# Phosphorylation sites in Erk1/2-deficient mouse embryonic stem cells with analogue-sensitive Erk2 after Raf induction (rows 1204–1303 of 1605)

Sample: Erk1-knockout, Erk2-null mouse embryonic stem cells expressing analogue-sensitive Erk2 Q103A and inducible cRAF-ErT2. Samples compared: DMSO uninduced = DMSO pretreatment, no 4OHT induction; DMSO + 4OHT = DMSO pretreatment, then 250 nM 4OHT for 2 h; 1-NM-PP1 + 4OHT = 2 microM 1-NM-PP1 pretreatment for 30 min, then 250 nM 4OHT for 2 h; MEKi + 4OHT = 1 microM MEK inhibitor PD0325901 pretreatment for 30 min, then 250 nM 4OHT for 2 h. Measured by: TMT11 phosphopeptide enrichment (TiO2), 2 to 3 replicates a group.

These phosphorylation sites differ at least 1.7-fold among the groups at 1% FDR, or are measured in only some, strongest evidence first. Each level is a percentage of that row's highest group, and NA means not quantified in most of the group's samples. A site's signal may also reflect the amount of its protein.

Gtse1 T465, G2 and S phase-expressed protein 1 [Q8R080] [DMSO uninduced = 50, DMSO + 4OHT = 59, 1-NM-PP1 + 4OHT = 79, MEKi + 4OHT = 100]
Irs2 S343 and/or T347, Insulin receptor substrate 2 [P81122] [DMSO uninduced = 47, DMSO + 4OHT = 100, 1-NM-PP1 + 4OHT = 66, MEKi + 4OHT = 64]
Mtx3 S311, Metaxin [D3YTP3] [DMSO uninduced = 50, DMSO + 4OHT = 100, 1-NM-PP1 + 4OHT = 75, MEKi + 4OHT = 82]
Rictor S1176, Rapamycin-insensitive companion of mTOR [Q6QI06] [DMSO uninduced = 43, DMSO + 4OHT = 63, 1-NM-PP1 + 4OHT = 71, MEKi + 4OHT = 100]
Dcaf10 S356, DDB1- and CUL4-associated factor 10 [A2AKB9] [DMSO uninduced = 72, DMSO + 4OHT = 100, 1-NM-PP1 + 4OHT = 58, MEKi + 4OHT = 45]
Fbrsl1 T846, Fibrosin-like 1 [E9Q9T0] [DMSO uninduced = 73, DMSO + 4OHT = 52, 1-NM-PP1 + 4OHT = 82, MEKi + 4OHT = 100]
Brd8 T264, Bromodomain-containing protein 8 [Q8R3B7] [DMSO uninduced = 50, DMSO + 4OHT = 100, 1-NM-PP1 + 4OHT = 72, MEKi + 4OHT = 72]
Akap1 S104, A-kinase anchor protein 1, mitochondrial [O08715] [DMSO uninduced = 81, DMSO + 4OHT = 52, 1-NM-PP1 + 4OHT = 77, MEKi + 4OHT = 100]
Txlna S523, Alpha-taxilin [Q6PAM1] [DMSO uninduced = 68, DMSO + 4OHT = 100, 1-NM-PP1 + 4OHT = 51, MEKi + 4OHT = 42]
Gapvd1 S900, GTPase-activating protein and VPS9 domain-containing protein 1 [Q6PAR5] [DMSO uninduced = 100, DMSO + 4OHT = 71, 1-NM-PP1 + 4OHT = 62, MEKi + 4OHT = 49]
Smarca5 T112, SWI/SNF-related matrix-associated actin-dependent regulator of chromatin subfamily A member 5 [Q91ZW3] [DMSO uninduced = 44, DMSO + 4OHT = 100, 1-NM-PP1 + 4OHT = 56, MEKi + 4OHT = 61]
Dtl S487, Denticleless protein homolog [Q3TLR7] [DMSO uninduced = 62, DMSO + 4OHT = 100, 1-NM-PP1 + 4OHT = 68, MEKi + 4OHT = 41]
Pdcd4 S76, Programmed cell death protein 4 [Q61823] [DMSO uninduced = 69, DMSO + 4OHT = 100, 1-NM-PP1 + 4OHT = 58, MEKi + 4OHT = 41]
Trappc12 T302, Trafficking protein particle complex subunit 12 [Q8K2L8] [DMSO uninduced = 44, DMSO + 4OHT = 100, 1-NM-PP1 + 4OHT = 62, MEKi + 4OHT = 60]
Nup214 S637, Nuclear pore complex protein Nup214 [Q80U93] [DMSO uninduced = 51, DMSO + 4OHT = 100, 1-NM-PP1 + 4OHT = 50, MEKi + 4OHT = 57]
Mga S448, MAX gene-associated protein [A2AWL7] [DMSO uninduced = 62, DMSO + 4OHT = 100, 1-NM-PP1 + 4OHT = 62, MEKi + 4OHT = 51]
Ankle2 S886, Ankyrin repeat and LEM domain-containing protein 2 [Q6P1H6] [DMSO uninduced = 100, DMSO + 4OHT = 96, 1-NM-PP1 + 4OHT = 66, MEKi + 4OHT = 47]
Gab1 S251, GRB2-associated-binding protein 1 [Q9QYY0] [DMSO uninduced = 44, DMSO + 4OHT = 100, 1-NM-PP1 + 4OHT = 60, MEKi + 4OHT = 59]
Smg7 S759, Nonsense-mediated mRNA decay factor SMG7 [Q5RJH6] [DMSO uninduced = 54, DMSO + 4OHT = 100, 1-NM-PP1 + 4OHT = 71, MEKi + 4OHT = 90]
Bclaf1 T839, Bcl-2-associated transcription factor 1 [Q8K019] [DMSO uninduced = 47, DMSO + 4OHT = 49, 1-NM-PP1 + 4OHT = 84, MEKi + 4OHT = 100]
Eps15l1 T251 and/or S253, Epidermal growth factor receptor substrate 15-like 1 [Q60902] [DMSO uninduced = 49, DMSO + 4OHT = 49, 1-NM-PP1 + 4OHT = 79, MEKi + 4OHT = 100]
Oxsr1 S359, Serine/threonine-protein kinase OSR1 [Q6P9R2] [DMSO uninduced = 54, DMSO + 4OHT = 100, 1-NM-PP1 + 4OHT = 49, MEKi + 4OHT = 48]
Mysm1 S330 and/or S332, Deubiquitinase MYSM1 [Q69Z66] [DMSO uninduced = 100, DMSO + 4OHT = 84, 1-NM-PP1 + 4OHT = 79, MEKi + 4OHT = 46]
Arl14ep S130, ARL14 effector protein [Q8BIX3] [DMSO uninduced = 100, DMSO + 4OHT = 51, 1-NM-PP1 + 4OHT = 65, MEKi + 4OHT = 65]
Rasgrp2 S565, RAS guanyl-releasing protein 2 [Q9QUG9] [DMSO uninduced = 68, DMSO + 4OHT = 100, 1-NM-PP1 + 4OHT = 56, MEKi + 4OHT = 50]
Rtn4 T430, Reticulon-4 [Q99P72] [DMSO uninduced = 43, DMSO + 4OHT = 100, 1-NM-PP1 + 4OHT = 56, MEKi + 4OHT = 53]
L3mbtl3 T609, Lethal(3)malignant brain tumor-like protein 3 [Q8BLB7] [DMSO uninduced = 46, DMSO + 4OHT = 100, 1-NM-PP1 + 4OHT = 44, MEKi + 4OHT = 47]
Ncoa2 S699, Nuclear receptor coactivator 2 [Q61026] [DMSO uninduced = 100, DMSO + 4OHT = 54, 1-NM-PP1 + 4OHT = 94, MEKi + 4OHT = 96]
Dennd2c S211, DENN domain-containing protein 2C [Q6P9P8] [DMSO uninduced = 95, DMSO + 4OHT = 100, 1-NM-PP1 + 4OHT = 77, MEKi + 4OHT = 48]
CSNK1A1 T321, Casein kinase I isoform alpha [P48729] [DMSO uninduced = 50, DMSO + 4OHT = 100, 1-NM-PP1 + 4OHT = 66, MEKi + 4OHT = 62]
Cdca3 T37, Cell division cycle-associated protein 3 [Q99M54] [DMSO uninduced = 54, DMSO + 4OHT = 78, 1-NM-PP1 + 4OHT = 93, MEKi + 4OHT = 100]
Sgtb S297, Small glutamine-rich tetratricopeptide repeat-containing protein beta [Q8VD33] [DMSO uninduced = 63, DMSO + 4OHT = 100, 1-NM-PP1 + 4OHT = 66, MEKi + 4OHT = 52]
Ivns1abp S329, Influenza virus NS1A-binding protein homolog [Q920Q8] [DMSO uninduced = 50, DMSO + 4OHT = 100, 1-NM-PP1 + 4OHT = 62, MEKi + 4OHT = 46]
Sec31a S801, Protein transport protein Sec31A [Q3UPL0] [DMSO uninduced = 70, DMSO + 4OHT = 100, 1-NM-PP1 + 4OHT = 57, MEKi + 4OHT = 51]
Edc4 S486, Enhancer of mRNA-decapping protein 4 [Q3UJB9] [DMSO uninduced = 98, DMSO + 4OHT = 51, 1-NM-PP1 + 4OHT = 77, MEKi + 4OHT = 100]
Gtse1 S460, G2 and S phase-expressed protein 1 [Q8R080] [DMSO uninduced = 51, DMSO + 4OHT = 61, 1-NM-PP1 + 4OHT = 79, MEKi + 4OHT = 100]
Huwe1 S1903, E3 ubiquitin-protein ligase HUWE1 [Q7TMY8] [DMSO uninduced = 57, DMSO + 4OHT = 100, 1-NM-PP1 + 4OHT = 59, MEKi + 4OHT = 57]
Atxn2 S593, Ataxin-2 [O70305] [DMSO uninduced = 66, DMSO + 4OHT = 49, 1-NM-PP1 + 4OHT = 77, MEKi + 4OHT = 100]
Tet2 T378, Methylcytosine dioxygenase TET2 [Q4JK59] [DMSO uninduced = 46, DMSO + 4OHT = 62, 1-NM-PP1 + 4OHT = 56, MEKi + 4OHT = 100]
Shroom3 S912, Protein Shroom3 [Q9QXN0] [DMSO uninduced = 75, DMSO + 4OHT = 100, 1-NM-PP1 + 4OHT = 84, MEKi + 4OHT = 51]
Znf507 S475, Zinc finger protein 507 [Q6ZPY5] [DMSO uninduced = 88, DMSO + 4OHT = 100, 1-NM-PP1 + 4OHT = 60, MEKi + 4OHT = 46]
Agap1 S605, Arf-GAP with GTPase, ANK repeat and PH domain-containing protein 1 [Q8BXK8] [DMSO uninduced = 46, DMSO + 4OHT = 100, 1-NM-PP1 + 4OHT = 67, MEKi + 4OHT = 69]
Plekhg3 S1136, Pleckstrin homology domain-containing family G member 3 [Q4VAC9] [DMSO uninduced = 54, DMSO + 4OHT = 100, 1-NM-PP1 + 4OHT = 80, MEKi + 4OHT = 57]
Deptor S235, DEP domain-containing mTOR-interacting protein [Q570Y9] [DMSO uninduced = 58, DMSO + 4OHT = 56, 1-NM-PP1 + 4OHT = 87, MEKi + 4OHT = 100]
Rif1 T1044, Telomere-associated protein RIF1 [Q6PR54] [DMSO uninduced = 48, DMSO + 4OHT = 95, 1-NM-PP1 + 4OHT = 100, MEKi + 4OHT = 98]
Rfc1 S244, Replication factor C subunit 1 [P35601] [DMSO uninduced = 61, DMSO + 4OHT = 100, 1-NM-PP1 + 4OHT = 76, MEKi + 4OHT = 44]
Fkbp4 S452, Peptidyl-prolyl cis-trans isomerase FKBP4 [P30416] [DMSO uninduced = 100, DMSO + 4OHT = 66, 1-NM-PP1 + 4OHT = 49, MEKi + 4OHT = 44]
Dennd2b S462, DENN domain-containing protein 2B [Q924W7] [DMSO uninduced = 52, DMSO + 4OHT = 100, 1-NM-PP1 + 4OHT = 67, MEKi + 4OHT = 48]
Cul4b S200, Cullin-4B [A2A432] [DMSO uninduced = 54, DMSO + 4OHT = 100, 1-NM-PP1 + 4OHT = 51, MEKi + 4OHT = 50]
Ttc12 S67, Tetratricopeptide repeat protein 12 [Q8BW49] [DMSO uninduced = 50, DMSO + 4OHT = 100, 1-NM-PP1 + 4OHT = 73, MEKi + 4OHT = 76]
Atxn2l S453, Ataxin-2-like protein [Q7TQH0] [DMSO uninduced = 56, DMSO + 4OHT = 100, 1-NM-PP1 + 4OHT = 79, MEKi + 4OHT = 51]
Epb41l4a S453, Band 4.1-like protein 4A [P52963] [DMSO uninduced = 79, DMSO + 4OHT = 100, 1-NM-PP1 + 4OHT = 75, MEKi + 4OHT = 48]
Syn1 S438, Synapsin-1 [O88935] [DMSO uninduced = 86, DMSO + 4OHT = 100, 1-NM-PP1 + 4OHT = 56, MEKi + 4OHT = 45]
Cbl S450, E3 ubiquitin-protein ligase CBL [P22682] [DMSO uninduced = 54, DMSO + 4OHT = 100, 1-NM-PP1 + 4OHT = 60, MEKi + 4OHT = 61]
Irs2 S556, Insulin receptor substrate 2 [P81122] [DMSO uninduced = 98, DMSO + 4OHT = 100, 1-NM-PP1 + 4OHT = 65, MEKi + 4OHT = 50]
Bod1l S2897, Biorientation of chromosomes in cell division protein 1-like 1 [E9Q6J5] [DMSO uninduced = 66, DMSO + 4OHT = 44, 1-NM-PP1 + 4OHT = 63, MEKi + 4OHT = 100]
Brd8 S268, Bromodomain-containing protein 8 [Q8R3B7] [DMSO uninduced = 49, DMSO + 4OHT = 100, 1-NM-PP1 + 4OHT = 72, MEKi + 4OHT = 68]
Srp72 S625, Signal recognition particle subunit SRP72 [F8VQC1] [DMSO uninduced = 62, DMSO + 4OHT = 100, 1-NM-PP1 + 4OHT = 74, MEKi + 4OHT = 50]
Arhgap27 S459 and/or T464, Rho GTPase-activating protein 27 [A2AB59] [DMSO uninduced = 59, DMSO + 4OHT = 100, 1-NM-PP1 + 4OHT = 78, MEKi + 4OHT = 52]
Ska3 S144, SKA complex subunit 3 [Q8C263] [DMSO uninduced = 49, DMSO + 4OHT = 100, 1-NM-PP1 + 4OHT = 61, MEKi + 4OHT = 52]
Itprid2 S90, Protein ITPRID2 [Q922B9] [DMSO uninduced = 43, DMSO + 4OHT = 99, 1-NM-PP1 + 4OHT = 100, MEKi + 4OHT = 98]
Mga S1450, MAX gene-associated protein [A2AWL7] [DMSO uninduced = 46, DMSO + 4OHT = 47, 1-NM-PP1 + 4OHT = 69, MEKi + 4OHT = 100]
Kmt2a S2197, Histone-lysine N-methyltransferase 2A [P55200] [DMSO uninduced = 59, DMSO + 4OHT = 100, 1-NM-PP1 + 4OHT = 53, MEKi + 4OHT = 46]
Emg1 S16, Ribosomal RNA small subunit methyltransferase NEP1 [O35130] [DMSO uninduced = 51, DMSO + 4OHT = 100, 1-NM-PP1 + 4OHT = 66, MEKi + 4OHT = 56]
Pcf11 S777, Pre-mRNA cleavage complex 2 protein Pcf11 [G3X9Z4] [DMSO uninduced = 57, DMSO + 4OHT = 100, 1-NM-PP1 + 4OHT = 56, MEKi + 4OHT = 50]
Dock7 S452, Dedicator of cytokinesis protein 7 [Q8R1A4] [DMSO uninduced = 100, DMSO + 4OHT = 45, 1-NM-PP1 + 4OHT = 68, MEKi + 4OHT = 87]
Ppp2r5a S38, Serine/threonine-protein phosphatase 2A 56 kDa regulatory subunit alpha isoform [Q6PD03] [DMSO uninduced = 55, DMSO + 4OHT = 100, 1-NM-PP1 + 4OHT = 45, MEKi + 4OHT = 44]
Sall1 S835, Sal-like protein 1 [Q9ER74] [DMSO uninduced = 49, DMSO + 4OHT = 44, 1-NM-PP1 + 4OHT = 74, MEKi + 4OHT = 100]
Tbc1d15 S662, TBC1 domain family member 15 [Q9CXF4] [DMSO uninduced = 79, DMSO + 4OHT = 100, 1-NM-PP1 + 4OHT = 51, MEKi + 4OHT = 47]
Srrm1 S412, Serine/arginine repetitive matrix protein 1 [Q52KI8] [DMSO uninduced = 46, DMSO + 4OHT = 99, 1-NM-PP1 + 4OHT = 100, MEKi + 4OHT = 96]
HNRNPA2B1 S341, Heterogeneous nuclear ribonucleoproteins A2/B1 [P22626] [DMSO uninduced = 47, DMSO + 4OHT = 100, 1-NM-PP1 + 4OHT = 61, MEKi + 4OHT = 56]
TFEB T99, Transcription factor EB [P19484] [DMSO uninduced = 50, DMSO + 4OHT = 100, 1-NM-PP1 + 4OHT = 92, MEKi + 4OHT = 99]
Map1b S1255, Microtubule-associated protein 1B [P14873] [DMSO uninduced = 54, DMSO + 4OHT = 45, 1-NM-PP1 + 4OHT = 45, MEKi + 4OHT = 100]
Nup35 S258, Nucleoporin NUP35 [Q8R4R6] [DMSO uninduced = 44, DMSO + 4OHT = 100, 1-NM-PP1 + 4OHT = 60, MEKi + 4OHT = 60]
Safb/Safb2 S366, Scaffold attachment factor B1 [D3YXK2] [DMSO uninduced = 86, DMSO + 4OHT = 100, 1-NM-PP1 + 4OHT = 84, MEKi + 4OHT = 49]
Akap10 S278, A-kinase anchor protein 10, mitochondrial [O88845] [DMSO uninduced = 56, DMSO + 4OHT = 100, 1-NM-PP1 + 4OHT = 51, MEKi + 4OHT = 53]
Bub1b S535, Mitotic checkpoint serine/threonine-protein kinase BUB1 beta [Q9Z1S0] [DMSO uninduced = 69, DMSO + 4OHT = 100, 1-NM-PP1 + 4OHT = 58, MEKi + 4OHT = 51]
Taf1 S1690, Transcription initiation factor TFIID subunit 1 [Q80UV9] [DMSO uninduced = 55, DMSO + 4OHT = 90, 1-NM-PP1 + 4OHT = 100, MEKi + 4OHT = 90]
Pcm1 S119, Pericentriolar material 1 protein [Q9R0L6] [DMSO uninduced = 69, DMSO + 4OHT = 51, 1-NM-PP1 + 4OHT = 61, MEKi + 4OHT = 100]
Larp4 S396, La-related protein 4 [Q8BWW4] [DMSO uninduced = 62, DMSO + 4OHT = 45, 1-NM-PP1 + 4OHT = 66, MEKi + 4OHT = 100]
Mast3 S750, Microtubule-associated serine/threonine-protein kinase 3 [Q3U214] [DMSO uninduced = 52, DMSO + 4OHT = 100, 1-NM-PP1 + 4OHT = 80, MEKi + 4OHT = 86]
Eif4g1 S1146, Eukaryotic translation initiation factor 4 gamma 1 [Q6NZJ6] [DMSO uninduced = 100, DMSO + 4OHT = 62, 1-NM-PP1 + 4OHT = 64, MEKi + 4OHT = 45]
Tcf20 S588, Transcription factor 20 [Q9EPQ8] [DMSO uninduced = 47, DMSO + 4OHT = 44, 1-NM-PP1 + 4OHT = 45, MEKi + 4OHT = 100]
Git1 S580, ARF GTPase-activating protein GIT1 [Q68FF6] [DMSO uninduced = 58, DMSO + 4OHT = 100, 1-NM-PP1 + 4OHT = 73, MEKi + 4OHT = 50]
Rab11fip5 T305, Rab11 family-interacting protein 5 [Q8R361] [DMSO uninduced = 51, DMSO + 4OHT = 100, 1-NM-PP1 + 4OHT = 64, MEKi + 4OHT = 59]
Ank3 S917, Ankyrin-3 [G5E8K5] [DMSO uninduced = 55, DMSO + 4OHT = 100, 1-NM-PP1 + 4OHT = 66, MEKi + 4OHT = 58]
EMSY S1130, BRCA2-interacting transcriptional repressor EMSY [Q7Z589] [DMSO uninduced = 49, DMSO + 4OHT = 100, 1-NM-PP1 + 4OHT = 56, MEKi + 4OHT = 59]
Rab11fip1 S357, Rab11 family-interacting protein 1 [Q9D620] [DMSO uninduced = 57, DMSO + 4OHT = 100, 1-NM-PP1 + 4OHT = 49, MEKi + 4OHT = 49]
Pi4k2a S464, Phosphatidylinositol 4-kinase type 2-alpha [Q2TBE6] [DMSO uninduced = 61, DMSO + 4OHT = 100, 1-NM-PP1 + 4OHT = 67, MEKi + 4OHT = 49]
RPS3 T242, Small ribosomal subunit protein uS3 [P23396] [DMSO uninduced = 46, DMSO + 4OHT = 100, 1-NM-PP1 + 4OHT = 57, MEKi + 4OHT = 56]
Mrtfa T488, Myocardin-related transcription factor A [Q8K4J6] [DMSO uninduced = 100, DMSO + 4OHT = 47, 1-NM-PP1 + 4OHT = 86, MEKi + 4OHT = 100]
Gtse1 S434, G2 and S phase-expressed protein 1 [Q8R080] [DMSO uninduced = 55, DMSO + 4OHT = 100, 1-NM-PP1 + 4OHT = 53, MEKi + 4OHT = 47]
Gkap1 S97, G kinase-anchoring protein 1 [Q9JMB0] [DMSO uninduced = 50, DMSO + 4OHT = 100, 1-NM-PP1 + 4OHT = 56, MEKi + 4OHT = 59]
Pcif1 S143, mRNA (2'-O-methyladenosine-N(6)-)-methyltransferase [P59114] [DMSO uninduced = 56, DMSO + 4OHT = 100, 1-NM-PP1 + 4OHT = 59, MEKi + 4OHT = 61]
Cenpu T191, Centromere protein U [Q8C4M7] [DMSO uninduced = 54, DMSO + 4OHT = 100, 1-NM-PP1 + 4OHT = 79, MEKi + 4OHT = 73]
Frmd8 S21, FERM domain-containing protein 8 [Q3UFK8] [DMSO uninduced = 54, DMSO + 4OHT = 100, 1-NM-PP1 + 4OHT = 98, MEKi + 4OHT = 46]
Prrc2c S1236, Protein PRRC2C [Q3TLH4] [DMSO uninduced = 68, DMSO + 4OHT = 100, 1-NM-PP1 + 4OHT = 81, MEKi + 4OHT = 49]
FAM83G S4, Protein FAM83G [A6ND36] [DMSO uninduced = 49, DMSO + 4OHT = 91, 1-NM-PP1 + 4OHT = 95, MEKi + 4OHT = 100]
Nup133 S56, Nuclear pore complex protein Nup133 [Q8R0G9] [DMSO uninduced = 86, DMSO + 4OHT = 100, 1-NM-PP1 + 4OHT = 72, MEKi + 4OHT = 45]
Ankrd11 S1777, Ankyrin repeat domain-containing protein 11 [E9Q4F7] [DMSO uninduced = 48, DMSO + 4OHT = 100, 1-NM-PP1 + 4OHT = 58, MEKi + 4OHT = 54]